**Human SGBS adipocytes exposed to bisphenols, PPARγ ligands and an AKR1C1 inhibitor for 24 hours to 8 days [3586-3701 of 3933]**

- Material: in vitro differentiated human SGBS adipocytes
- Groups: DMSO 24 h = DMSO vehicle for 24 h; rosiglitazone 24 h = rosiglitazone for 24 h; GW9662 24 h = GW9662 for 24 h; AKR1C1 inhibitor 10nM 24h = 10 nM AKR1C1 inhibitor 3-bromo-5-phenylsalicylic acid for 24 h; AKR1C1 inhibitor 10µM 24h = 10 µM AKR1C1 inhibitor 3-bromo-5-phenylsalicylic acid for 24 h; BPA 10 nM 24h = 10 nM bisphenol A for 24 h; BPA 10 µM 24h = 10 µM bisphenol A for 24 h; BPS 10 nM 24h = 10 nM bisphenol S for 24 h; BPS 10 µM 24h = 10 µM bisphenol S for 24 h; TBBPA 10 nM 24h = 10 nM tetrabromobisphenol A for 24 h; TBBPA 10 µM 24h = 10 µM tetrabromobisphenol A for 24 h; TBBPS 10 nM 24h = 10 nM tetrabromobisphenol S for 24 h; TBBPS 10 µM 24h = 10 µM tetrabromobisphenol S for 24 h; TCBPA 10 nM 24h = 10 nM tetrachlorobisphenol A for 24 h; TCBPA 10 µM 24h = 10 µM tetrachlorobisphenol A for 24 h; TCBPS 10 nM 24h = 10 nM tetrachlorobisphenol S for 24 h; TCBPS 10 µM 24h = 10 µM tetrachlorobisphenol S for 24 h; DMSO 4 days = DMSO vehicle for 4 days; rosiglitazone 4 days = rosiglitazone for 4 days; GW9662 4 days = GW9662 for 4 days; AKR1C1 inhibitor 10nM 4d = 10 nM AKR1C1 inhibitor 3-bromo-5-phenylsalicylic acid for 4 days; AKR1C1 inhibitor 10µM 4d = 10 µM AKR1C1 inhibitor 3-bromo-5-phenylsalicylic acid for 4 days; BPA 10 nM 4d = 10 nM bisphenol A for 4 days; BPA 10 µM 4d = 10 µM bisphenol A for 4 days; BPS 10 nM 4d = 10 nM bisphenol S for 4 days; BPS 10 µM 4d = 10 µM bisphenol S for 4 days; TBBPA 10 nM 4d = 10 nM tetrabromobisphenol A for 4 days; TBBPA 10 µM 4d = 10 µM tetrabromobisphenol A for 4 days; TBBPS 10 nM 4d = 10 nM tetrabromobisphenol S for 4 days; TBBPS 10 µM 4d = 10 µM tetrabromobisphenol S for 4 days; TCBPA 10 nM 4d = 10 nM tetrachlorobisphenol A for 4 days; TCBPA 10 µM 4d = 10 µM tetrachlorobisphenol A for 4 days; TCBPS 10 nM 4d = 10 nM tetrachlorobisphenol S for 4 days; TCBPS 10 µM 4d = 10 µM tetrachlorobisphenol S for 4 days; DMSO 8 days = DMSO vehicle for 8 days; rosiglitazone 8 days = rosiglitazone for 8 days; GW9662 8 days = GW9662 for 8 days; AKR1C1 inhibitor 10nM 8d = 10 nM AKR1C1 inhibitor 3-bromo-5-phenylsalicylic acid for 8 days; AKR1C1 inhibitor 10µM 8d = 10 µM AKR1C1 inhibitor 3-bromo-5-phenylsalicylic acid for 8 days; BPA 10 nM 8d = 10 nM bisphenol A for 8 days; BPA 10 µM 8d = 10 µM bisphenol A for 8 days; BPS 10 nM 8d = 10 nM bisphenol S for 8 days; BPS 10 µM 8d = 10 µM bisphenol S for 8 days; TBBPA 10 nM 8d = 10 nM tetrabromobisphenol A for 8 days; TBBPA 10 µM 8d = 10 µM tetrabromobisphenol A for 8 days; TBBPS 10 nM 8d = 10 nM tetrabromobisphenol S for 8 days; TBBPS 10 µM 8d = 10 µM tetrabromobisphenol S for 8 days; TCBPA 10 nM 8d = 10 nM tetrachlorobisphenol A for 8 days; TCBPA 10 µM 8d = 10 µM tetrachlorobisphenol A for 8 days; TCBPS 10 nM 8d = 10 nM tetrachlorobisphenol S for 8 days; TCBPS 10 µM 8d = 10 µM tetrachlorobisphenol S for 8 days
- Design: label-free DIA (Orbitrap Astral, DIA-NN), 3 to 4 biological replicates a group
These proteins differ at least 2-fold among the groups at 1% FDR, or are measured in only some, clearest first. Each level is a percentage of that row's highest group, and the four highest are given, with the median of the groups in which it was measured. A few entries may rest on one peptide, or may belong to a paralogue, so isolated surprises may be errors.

- SSH2 Protein phosphatase Slingshot homolog 2 [GW9662 4 days (100), TCBPS 10 nM 4d (76), DMSO 4 days (75), BPA 10 nM 8d (73), median of 45 (48)]
- AAGAB Alpha- and gamma-adaptin-binding protein p34 [BPA 10 nM 24h (100), TCBPA 10 nM 8d (94), TBBPA 10 nM 24h (94), BPS 10 nM 8d (94), median of 51 (70)]
- ARSK Arylsulfatase K [GW9662 24 h (100), GW9662 4 days (95), rosiglitazone 24 h (90), AKR1C1 inhibitor 10µM 24h (88), median of 51 (71)]
- CLN6 Ceroid-lipofuscinosis neuronal protein 6 [rosiglitazone 8 days (100), rosiglitazone 24 h (88), DMSO 24 h (83), DMSO 8 days (81), median of 51 (54)]
- JOSD2 Josephin-2 [TCBPS 10 µM 4d (100), TBBPS 10 nM 24h (86), BPA 10 nM 4d (86), TCBPS 10 nM 4d (84), median of 51 (57)]
- AMMECR1L AMMECR1-like protein [TBBPS 10 µM 4d (100), rosiglitazone 4 days (96), GW9662 4 days (96), TCBPA 10 µM 24h (91), median of 51 (77)]
- CABLES1 CDK5 and ABL1 enzyme substrate 1 [TCBPS 10 µM 8d (100), rosiglitazone 4 days (100), TBBPS 10 µM 24h (97), rosiglitazone 8 days (96), median of 51 (69)]
- TBL1X F-box-like/WD repeat-containing protein TBL1X [TBBPA 10 nM 4d (100), TBBPA 10 µM 4d (92), DMSO 4 days (86), TCBPS 10 nM 8d (86), median of 42 (55)]
- RBX1 E3 ubiquitin-protein ligase RBX1 [AKR1C1 inhibitor 10nM 8d (100), BPA 10 nM 4d (93), AKR1C1 inhibitor 10µM 4d (90), rosiglitazone 8 days (84), median of 51 (65)]
- BCL6 B-cell lymphoma 6 protein [GW9662 24 h (100), TCBPA 10 nM 8d (96), BPA 10 µM 8d (92), GW9662 8 days (90), median of 51 (75)]
- UBN1 Ubinuclein-1 [DMSO 24 h (100), rosiglitazone 24 h (91), TBBPA 10 nM 24h (82), rosiglitazone 4 days (80), median of 40 (46)]
- ANKRD54 Ankyrin repeat domain-containing protein 54 [rosiglitazone 24 h (100), BPS 10 nM 24h (85), BPA 10 µM 24h (73), DMSO 8 days (72), median of 51 (59)]
- ZNHIT1 Zinc finger HIT domain-containing protein 1 [DMSO 24 h (100), TBBPA 10 nM 24h (98), AKR1C1 inhibitor 10µM 24h (94), GW9662 24 h (92), median of 19 (42)]
- LYSMD3 LysM and putative peptidoglycan-binding domain-containing protein 3 [BPS 10 µM 24h (100), TCBPS 10 µM 24h (93), BPS 10 nM 24h (87), TBBPA 10 µM 8d (82), median of 51 (56)]
- NPM3 Nucleoplasmin-3 [BPS 10 nM 24h (100), BPS 10 nM 8d (99), DMSO 4 days (92), AKR1C1 inhibitor 10nM 24h (87), median of 51 (60)]
- CMKLR1 Chemerin-like receptor 1 [AKR1C1 inhibitor 10µM 4d (100), AKR1C1 inhibitor 10nM 8d (100), TCBPS 10 nM 8d (93), AKR1C1 inhibitor 10µM 8d (92), median of 49 (67)]
- SDCBP2 Syntenin-2 [TBBPA 10 µM 8d (100), DMSO 24 h (84), BPA 10 µM 4d (82), TBBPA 10 nM 24h (80), median of 51 (61)]
- TDG G/T mismatch-specific thymine DNA glycosylase [BPS 10 nM 24h (100), TCBPS 10 µM 24h (75), TCBPS 10 nM 24h (72), TCBPA 10 nM 24h (62), median of 47 (39)]
- ACVR1B Activin receptor type-1B [TBBPA 10 µM 8d (100), TBBPA 10 nM 4d (68), TCBPA 10 µM 8d (67), rosiglitazone 24 h (62), median of 30 (47)]
- DHX34 Probable ATP-dependent RNA helicase DHX34 [BPS 10 µM 8d (100), BPA 10 µM 8d (99), GW9662 4 days (80), TBBPS 10 µM 4d (80), median of 50 (62)]
- LZIC Protein LZIC [TCBPS 10 µM 4d (100), TBBPS 10 µM 8d (99), BPS 10 µM 24h (94), TBBPS 10 nM 24h (85), median of 51 (63)]
- BRF1 Transcription factor IIIB 90 kDa subunit [DMSO 24 h (100), TBBPS 10 µM 4d (81), AKR1C1 inhibitor 10nM 8d (79), AKR1C1 inhibitor 10µM 4d (77), median of 51 (62)]
- TRPC4AP Short transient receptor potential channel 4-associated protein [rosiglitazone 8 days (100), rosiglitazone 4 days (96), rosiglitazone 24 h (96), BPA 10 µM 24h (93), median of 51 (79)]
- XYLT2 Xylosyltransferase 2 [TCBPS 10 nM 24h (100), TBBPS 10 µM 4d (97), BPA 10 nM 24h (95), TBBPA 10 nM 24h (93), median of 51 (83)]
- IFT80 Intraflagellar transport protein 80 homolog [TBBPA 10 µM 8d (100), BPS 10 nM 8d (90), TBBPA 10 µM 24h (85), TCBPA 10 µM 4d (81), median of 51 (67)]
- CALHM2 Calcium homeostasis modulator protein 2 [AKR1C1 inhibitor 10nM 8d (100), TCBPS 10 nM 8d (98), TCBPA 10 µM 4d (98), BPA 10 nM 4d (89), median of 50 (63)]
- NOL3 Nucleolar protein 3 [TBBPA 10 nM 8d (100), DMSO 8 days (90), TBBPS 10 µM 8d (86), TCBPA 10 nM 4d (80), median of 43 (60)]
- C6orf136 Uncharacterized protein C6orf136 [AKR1C1 inhibitor 10nM 8d (100), GW9662 8 days (98), TCBPA 10 µM 8d (97), AKR1C1 inhibitor 10µM 8d (95), median of 51 (75)]
- CYP4V2 Cytochrome P450 4V2 [TBBPA 10 µM 24h (100), TCBPA 10 µM 8d (90), DMSO 24 h (88), TBBPA 10 µM 8d (88), median of 51 (65)]
- UBE2E1 Ubiquitin-conjugating enzyme E2 E1 [AKR1C1 inhibitor 10nM 4d (100), TBBPS 10 nM 24h (94), BPS 10 nM 4d (91), TCBPA 10 nM 8d (86), median of 50 (67)]
- XPA DNA repair protein complementing XP-A cells [GW9662 24 h (100), rosiglitazone 8 days (99), TBBPA 10 µM 24h (98), DMSO 8 days (84), median of 50 (60)]
- SAMTOR S-adenosylmethionine sensor upstream of mTORC1 [TCBPS 10 nM 8d (100), AKR1C1 inhibitor 10nM 8d (98), TCBPA 10 nM 8d (98), BPS 10 nM 8d (96), median of 48 (68)]
- TLCD1 TLC domain-containing protein 1 [rosiglitazone 24 h (100), GW9662 24 h (84), TBBPS 10 µM 4d (83), BPS 10 µM 4d (81), median of 51 (62)]
- ST3GAL6 Type 2 lactosamine alpha-2,3-sialyltransferase [rosiglitazone 4 days (100), TCBPS 10 µM 4d (97), BPS 10 µM 8d (97), TBBPS 10 nM 24h (96), median of 51 (65)]
- NSL1 Kinetochore-associated protein NSL1 homolog [DMSO 24 h (100), rosiglitazone 24 h (71), TCBPA 10 nM 8d (59), BPA 10 µM 8d (58), median of 30 (41)]
- THTPA Thiamine-triphosphatase [TBBPS 10 µM 8d (100), TCBPA 10 nM 4d (89), rosiglitazone 8 days (84), BPA 10 nM 24h (82), median of 51 (62)]
- KIAA1143 Uncharacterized protein KIAA1143 [DMSO 24 h (100), rosiglitazone 24 h (91), rosiglitazone 8 days (83), TCBPA 10 µM 4d (83), median of 51 (65)]
- GBP3 Guanylate-binding protein 3 [TBBPS 10 µM 24h (100), TBBPA 10 µM 8d (96), BPS 10 nM 24h (87), TCBPS 10 µM 4d (80), median of 30 (53)]
- GFOD2 Glucose-fructose oxidoreductase domain-containing protein 2 [BPA 10 µM 8d (100), AKR1C1 inhibitor 10nM 8d (99), TCBPS 10 nM 8d (94), TCBPA 10 µM 8d (90), median of 51 (65)]
- CCDC137 Coiled-coil domain-containing protein 137 [BPS 10 µM 24h (100), BPS 10 nM 24h (96), TBBPA 10 nM 24h (89), DMSO 24 h (88), median of 51 (67)]
- NFATC4 Nuclear factor of activated T-cells, cytoplasmic 4 [TCBPA 10 µM 8d (100), BPS 10 nM 24h (98), GW9662 4 days (98), TCBPA 10 µM 4d (97), median of 51 (64)]
- ZNF609 Zinc finger protein 609 [AKR1C1 inhibitor 10nM 8d (100), TCBPS 10 µM 24h (100), AKR1C1 inhibitor 10µM 8d (92), BPA 10 nM 8d (90), median of 51 (69)]
- VPS72 Vacuolar protein sorting-associated protein 72 homolog [rosiglitazone 24 h (100), DMSO 24 h (97), BPS 10 µM 4d (96), BPS 10 nM 24h (79), median of 51 (56)]
- TRMT10A tRNA methyltransferase 10 homolog A [TBBPA 10 µM 8d (100), TCBPA 10 µM 8d (99), TCBPA 10 µM 4d (78), TBBPA 10 µM 4d (78), median of 51 (57)]
- RHOQ Rho-related GTP-binding protein RhoQ [BPA 10 µM 8d (100), DMSO 8 days (87), TBBPS 10 nM 8d (86), AKR1C1 inhibitor 10µM 8d (84), median of 51 (59)]
- CIBAR1 CBY1-interacting BAR domain-containing protein 1 [TBBPA 10 µM 8d (100), BPA 10 nM 8d (91), BPS 10 nM 8d (82), TCBPA 10 nM 8d (80), median of 46 (57)]
- RCAN1 Calcipressin-1 [TCBPA 10 µM 8d (100), TBBPA 10 µM 8d (76), TCBPA 10 µM 4d (74), AKR1C1 inhibitor 10µM 4d (68), median of 51 (49)]
- CLDN23 Claudin-23 [TCBPS 10 µM 24h (100), BPA 10 µM 24h (89), rosiglitazone 8 days (86), BPS 10 nM 24h (84), median of 14 (60)]
- RNASEH2C Ribonuclease H2 subunit C [DMSO 24 h (100), BPS 10 nM 24h (99), TBBPA 10 nM 24h (88), TBBPS 10 nM 24h (78), median of 50 (52)]
- YOD1 Ubiquitin thioesterase OTU1 [TBBPS 10 µM 8d (100), TCBPS 10 µM 8d (93), BPS 10 µM 8d (85), rosiglitazone 8 days (81), median of 51 (57)]
- APOL1 Apolipoprotein L1 [TBBPA 10 µM 8d (100), TCBPA 10 µM 8d (62), TBBPA 10 µM 4d (61), BPS 10 µM 24h (31), median of 5 (61)]
- TMEM69 Transmembrane protein 69 [TBBPA 10 µM 24h (100), rosiglitazone 8 days (95), TCBPS 10 nM 24h (89), DMSO 24 h (82), median of 49 (53)]
- CDC34 Ubiquitin-conjugating enzyme E2 R1 [TBBPS 10 µM 8d (100), GW9662 4 days (82), AKR1C1 inhibitor 10µM 4d (78), TCBPS 10 nM 8d (76), median of 51 (59)]
- LMTK2 Serine/threonine-protein kinase LMTK2 [TBBPA 10 µM 8d (100), TCBPA 10 µM 4d (91), TCBPA 10 µM 8d (91), TBBPA 10 µM 4d (87), median of 51 (58)]
- IMMP2L Mitochondrial inner membrane protease subunit 2 [TBBPA 10 µM 8d (100), AKR1C1 inhibitor 10µM 8d (87), AKR1C1 inhibitor 10nM 8d (84), TCBPS 10 nM 4d (83), median of 51 (63)]
- PGAP4 GPI-N-acetylgalactosamine transferase PGAP4 [BPS 10 µM 24h (100), AKR1C1 inhibitor 10nM 8d (91), TCBPA 10 nM 24h (90), GW9662 4 days (88), median of 50 (69)]
- MPPE1 Metallophosphoesterase 1 [AKR1C1 inhibitor 10nM 8d (100), TCBPS 10 nM 8d (98), DMSO 24 h (95), TCBPA 10 µM 24h (93), median of 51 (70)]
- CD99L2 CD99 antigen-like protein 2 [BPS 10 µM 4d (100), DMSO 4 days (98), TCBPS 10 nM 8d (91), rosiglitazone 4 days (78), median of 50 (52)]
- MED6 Mediator of RNA polymerase II transcription subunit 6 [TBBPS 10 µM 4d (100), TCBPS 10 µM 24h (92), TBBPA 10 nM 4d (90), AKR1C1 inhibitor 10nM 8d (88), median of 51 (72)]
- HEXIM2 Protein HEXIM2 [DMSO 24 h (100), rosiglitazone 24 h (75), TBBPS 10 nM 24h (72), TBBPS 10 µM 4d (72), median of 51 (50)]
- MR1 Major histocompatibility complex class I-related protein 1 [BPA 10 µM 8d (100), TCBPS 10 µM 4d (94), TCBPS 10 nM 8d (91), TBBPS 10 nM 4d (86), median of 42 (69)]
- IDNK Probable gluconokinase [BPS 10 µM 8d (100), TCBPA 10 nM 8d (98), TBBPA 10 µM 8d (91), TBBPA 10 nM 8d (88), median of 43 (64)]
- SLC35B1 Solute carrier family 35 member B1 [TBBPA 10 µM 8d (100), TCBPS 10 µM 8d (83), BPA 10 µM 24h (81), TBBPS 10 µM 8d (81), median of 51 (68)]
- TP53BP2 Apoptosis-stimulating of p53 protein 2 [TCBPA 10 µM 8d (100), BPS 10 nM 8d (89), DMSO 8 days (88), AKR1C1 inhibitor 10nM 8d (87), median of 51 (62)]
- C1QTNF3 Complement C1q tumor necrosis factor-related protein 3 [TBBPA 10 µM 8d (100), TBBPA 10 µM 4d (87), GW9662 4 days (87), TCBPA 10 µM 8d (80), median of 51 (62)]
- NRF1 Nuclear respiratory factor 1 [TBBPA 10 µM 8d (100), TBBPS 10 nM 8d (82), TCBPA 10 µM 8d (80), BPA 10 nM 8d (78), median of 50 (59)]
- TMEM243 Transmembrane protein 243 [rosiglitazone 4 days (100), rosiglitazone 8 days (93), TBBPS 10 µM 24h (91), TCBPA 10 µM 4d (88), median of 51 (71)]
- PTPRJ Receptor-type tyrosine-protein phosphatase eta [TBBPA 10 µM 8d (100), TCBPA 10 nM 8d (86), TCBPA 10 µM 8d (79), GW9662 8 days (75), median of 30 (52)]
- KCNK6 Potassium channel subfamily K member 6 [TBBPA 10 µM 24h (100), GW9662 4 days (77), BPS 10 nM 24h (77), TBBPA 10 µM 8d (76), median of 51 (51)]
- NDEL1 Nuclear distribution protein nudE-like 1 [TCBPS 10 µM 4d (100), rosiglitazone 24 h (98), TBBPS 10 µM 24h (86), BPS 10 µM 24h (85), median of 50 (61)]
- DNAJC28 DnaJ homolog subfamily C member 28 [rosiglitazone 8 days (100), rosiglitazone 4 days (92), TCBPS 10 µM 8d (87), GW9662 8 days (86), median of 50 (63)]
- DHH Desert hedgehog protein [AKR1C1 inhibitor 10nM 4d (100), BPS 10 nM 24h (87), BPS 10 nM 8d (84), BPA 10 µM 8d (82), median of 48 (60)]
- TMEM37 Voltage-dependent calcium channel gamma-like subunit [TCBPA 10 µM 24h (100), DMSO 24 h (99), TBBPA 10 µM 24h (86), TBBPS 10 nM 24h (85), median of 46 (59)]
- UNC119 Protein unc-119 homolog A [TBBPS 10 µM 8d (100), rosiglitazone 4 days (93), rosiglitazone 8 days (83), TBBPS 10 µM 24h (80), median of 51 (67)]
- NUTF2 Nuclear transport factor 2 [BPS 10 nM 8d (100), BPA 10 µM 24h (100), BPS 10 nM 24h (97), BPA 10 nM 24h (91), median of 51 (72)]
- MAP4K2 Mitogen-activated protein kinase kinase kinase kinase 2 [TCBPS 10 µM 24h (100), TBBPA 10 nM 4d (99), DMSO 8 days (98), GW9662 24 h (94), median of 51 (79)]
- PUSL1 tRNA pseudouridine synthase-like 1 [GW9662 8 days (100), BPS 10 nM 4d (95), TBBPS 10 µM 8d (92), TBBPA 10 nM 8d (90), median of 51 (74)]
- ARHGAP42 Rho GTPase-activating protein 42 [BPS 10 µM 4d (100), BPS 10 nM 8d (85), AKR1C1 inhibitor 10nM 8d (85), TCBPS 10 nM 8d (84), median of 47 (51)]
- B3GNT2 N-acetyllactosaminide beta-1,3-N-acetylglucosaminyltransferase 2 [DMSO 4 days (100), TBBPA 10 nM 8d (97), BPA 10 µM 4d (95), TBBPS 10 nM 8d (95), median of 51 (67)]
- NFKBIE NF-kappa-B inhibitor epsilon [TBBPS 10 µM 8d (100), BPS 10 µM 24h (99), TBBPA 10 µM 8d (98), DMSO 8 days (94), median of 51 (71)]
- ADPRM Manganese-dependent ADP-ribose/CDP-alcohol diphosphatase [TBBPS 10 µM 8d (100), TCBPA 10 nM 8d (99), TCBPS 10 µM 8d (93), TCBPS 10 µM 4d (91), median of 51 (68)]
- PGK2 Phosphoglycerate kinase 2 [GW9662 24 h (100), TBBPS 10 nM 8d (97), BPA 10 nM 8d (96), AKR1C1 inhibitor 10nM 8d (92), median of 51 (62)]
- ARID2 AT-rich interactive domain-containing protein 2 [AKR1C1 inhibitor 10µM 24h (100), AKR1C1 inhibitor 10nM 24h (95), rosiglitazone 24 h (88), GW9662 24 h (81), median of 51 (64)]
- TSPAN2 Tetraspanin-2 [TCBPA 10 nM 24h (100), DMSO 8 days (100), TBBPA 10 nM 24h (96), AKR1C1 inhibitor 10nM 24h (89), median of 50 (58)]
- PRR15 Proline-rich protein 15 [AKR1C1 inhibitor 10nM 8d (100), TBBPA 10 µM 8d (81), GW9662 8 days (78), TCBPA 10 nM 8d (75), median of 51 (56)]
- COMMD9 COMM domain-containing protein 9 [TCBPA 10 nM 4d (100), DMSO 4 days (97), AKR1C1 inhibitor 10nM 4d (85), TBBPA 10 nM 4d (84), median of 51 (60)]
- MAP7 Ensconsin [AKR1C1 inhibitor 10nM 8d (100), BPA 10 nM 8d (96), TBBPA 10 nM 8d (93), TCBPS 10 nM 8d (87), median of 51 (63)]
- LYRM2 LYR motif-containing protein 2 [TBBPS 10 µM 8d (100), rosiglitazone 8 days (97), TCBPS 10 µM 8d (77), TBBPS 10 µM 4d (74), median of 51 (57)]
- COX10 Protoheme IX farnesyltransferase, mitochondrial [TBBPA 10 µM 24h (100), rosiglitazone 8 days (91), DMSO 24 h (71), GW9662 24 h (68), median of 49 (42)]
- MIF Macrophage migration inhibitory factor [TCBPS 10 nM 8d (100), BPS 10 nM 8d (86), TBBPA 10 nM 8d (84), AKR1C1 inhibitor 10nM 24h (83), median of 51 (67)]
- GGT7 Glutathione hydrolase 7 [BPS 10 nM 8d (100), BPS 10 nM 24h (97), TCBPA 10 µM 24h (94), DMSO 24 h (93), median of 51 (79)]
- KDELR1 ER lumen protein-retaining receptor 1 [TBBPA 10 µM 8d (100), DMSO 24 h (86), TCBPA 10 µM 8d (74), TCBPA 10 µM 24h (73), median of 51 (58)]
- MED8 Mediator of RNA polymerase II transcription subunit 8 [BPS 10 µM 24h (100), BPS 10 nM 24h (100), BPA 10 nM 24h (93), TCBPS 10 nM 24h (92), median of 38 (50)]
- HPCAL1 Hippocalcin-like protein 1 [BPA 10 nM 24h (100), TBBPS 10 µM 8d (88), BPS 10 nM 8d (86), DMSO 4 days (85), median of 51 (57)]
- PRMT2 Protein arginine N-methyltransferase 2 [GW9662 8 days (100), BPS 10 µM 24h (94), BPA 10 nM 8d (87), TCBPA 10 µM 4d (87), median of 49 (68)]
- ADGRL4 Adhesion G protein-coupled receptor L4 [TBBPA 10 µM 8d (100), TCBPA 10 µM 8d (63), DMSO 24 h (56), BPS 10 nM 24h (51), median of 22 (39)]
- STARD5 StAR-related lipid transfer protein 5 [BPA 10 µM 4d (100), BPA 10 µM 24h (97), BPA 10 nM 24h (82), BPS 10 nM 4d (80), median of 48 (51)]
- FHIT Bis(5'-adenosyl)-triphosphatase [rosiglitazone 8 days (100), TBBPS 10 µM 8d (81), TCBPS 10 µM 8d (74), TCBPS 10 nM 8d (73), median of 51 (53)]
- USP3 Ubiquitin carboxyl-terminal hydrolase 3 [rosiglitazone 24 h (100), DMSO 24 h (89), AKR1C1 inhibitor 10nM 24h (79), rosiglitazone 4 days (72), median of 51 (53)]
- APH1A Gamma-secretase subunit APH-1A [TCBPS 10 µM 24h (100), BPA 10 µM 4d (100), TBBPS 10 µM 24h (94), BPS 10 nM 4d (83), median of 51 (69)]
- UBAC1 Ubiquitin-associated domain-containing protein 1 [BPA 10 nM 24h (100), TCBPA 10 nM 24h (96), AKR1C1 inhibitor 10nM 24h (93), GW9662 24 h (91), median of 51 (69)]
- MAD2L1 Mitotic spindle assembly checkpoint protein MAD2A [TCBPS 10 nM 24h (100), rosiglitazone 24 h (91), GW9662 24 h (83), DMSO 4 days (79), median of 51 (65)]
- CLNS1A Methylosome subunit pICln [TBBPS 10 µM 8d (100), rosiglitazone 8 days (94), TCBPA 10 µM 24h (88), TCBPA 10 nM 4d (87), median of 51 (67)]
- PAOX Peroxisomal N(1)-acetyl-spermine/spermidine oxidase [rosiglitazone 8 days (100), TBBPA 10 µM 8d (90), BPS 10 µM 8d (79), TBBPA 10 nM 8d (77), median of 51 (62)]
- RNF130 E3 ubiquitin-protein ligase RNF130 [BPA 10 µM 8d (100), BPS 10 nM 4d (92), TCBPA 10 nM 8d (89), BPS 10 µM 8d (88), median of 49 (65)]
- ZNF428 Zinc finger protein 428 [TBBPS 10 µM 8d (100), TCBPS 10 nM 8d (94), DMSO 4 days (88), AKR1C1 inhibitor 10µM 4d (79), median of 51 (46)]
- ESS2 Splicing factor ESS-2 homolog [AKR1C1 inhibitor 10nM 24h (100), TCBPS 10 nM 4d (96), TBBPS 10 nM 8d (92), AKR1C1 inhibitor 10nM 8d (91), median of 51 (63)]
- PCBD2 Pterin-4-alpha-carbinolamine dehydratase 2 [TBBPS 10 µM 8d (100), TBBPA 10 µM 8d (84), TCBPS 10 µM 8d (82), rosiglitazone 8 days (78), median of 51 (60)]
- PEX5 Peroxisomal targeting signal 1 receptor [TCBPA 10 nM 4d (100), BPA 10 nM 4d (93), GW9662 4 days (84), BPA 10 µM 24h (83), median of 51 (62)]
- PRDX4 Peroxiredoxin-4 [DMSO 24 h (100), GW9662 24 h (99), AKR1C1 inhibitor 10nM 24h (95), TBBPA 10 µM 8d (89), median of 51 (66)]
- SYNJ2 Synaptojanin-2 [TBBPA 10 µM 8d (100), TCBPA 10 µM 8d (85), TCBPA 10 µM 24h (84), TCBPA 10 µM 4d (75), median of 51 (59)]
- PIK3R3 Phosphatidylinositol 3-kinase regulatory subunit gamma [TCBPS 10 nM 8d (100), TCBPA 10 nM 8d (98), TCBPA 10 nM 4d (90), BPS 10 nM 4d (87), median of 50 (67)]
- MED30 Mediator of RNA polymerase II transcription subunit 30 [TBBPS 10 µM 4d (100), BPS 10 µM 4d (88), AKR1C1 inhibitor 10µM 8d (87), TCBPA 10 nM 24h (87), median of 51 (65)]
- INTS12 Integrator complex subunit 12 [rosiglitazone 24 h (100), TCBPS 10 µM 24h (95), GW9662 24 h (94), TCBPS 10 nM 24h (89), median of 51 (68)]
- C9orf78 Splicing factor C9orf78 [BPA 10 nM 24h (100), TCBPA 10 µM 8d (98), TCBPS 10 nM 24h (98), AKR1C1 inhibitor 10µM 24h (97), median of 51 (70)]
- POLM DNA-directed DNA/RNA polymerase mu [TCBPA 10 nM 8d (100), TCBPS 10 nM 8d (97), TBBPS 10 nM 8d (90), BPS 10 nM 4d (90), median of 50 (75)]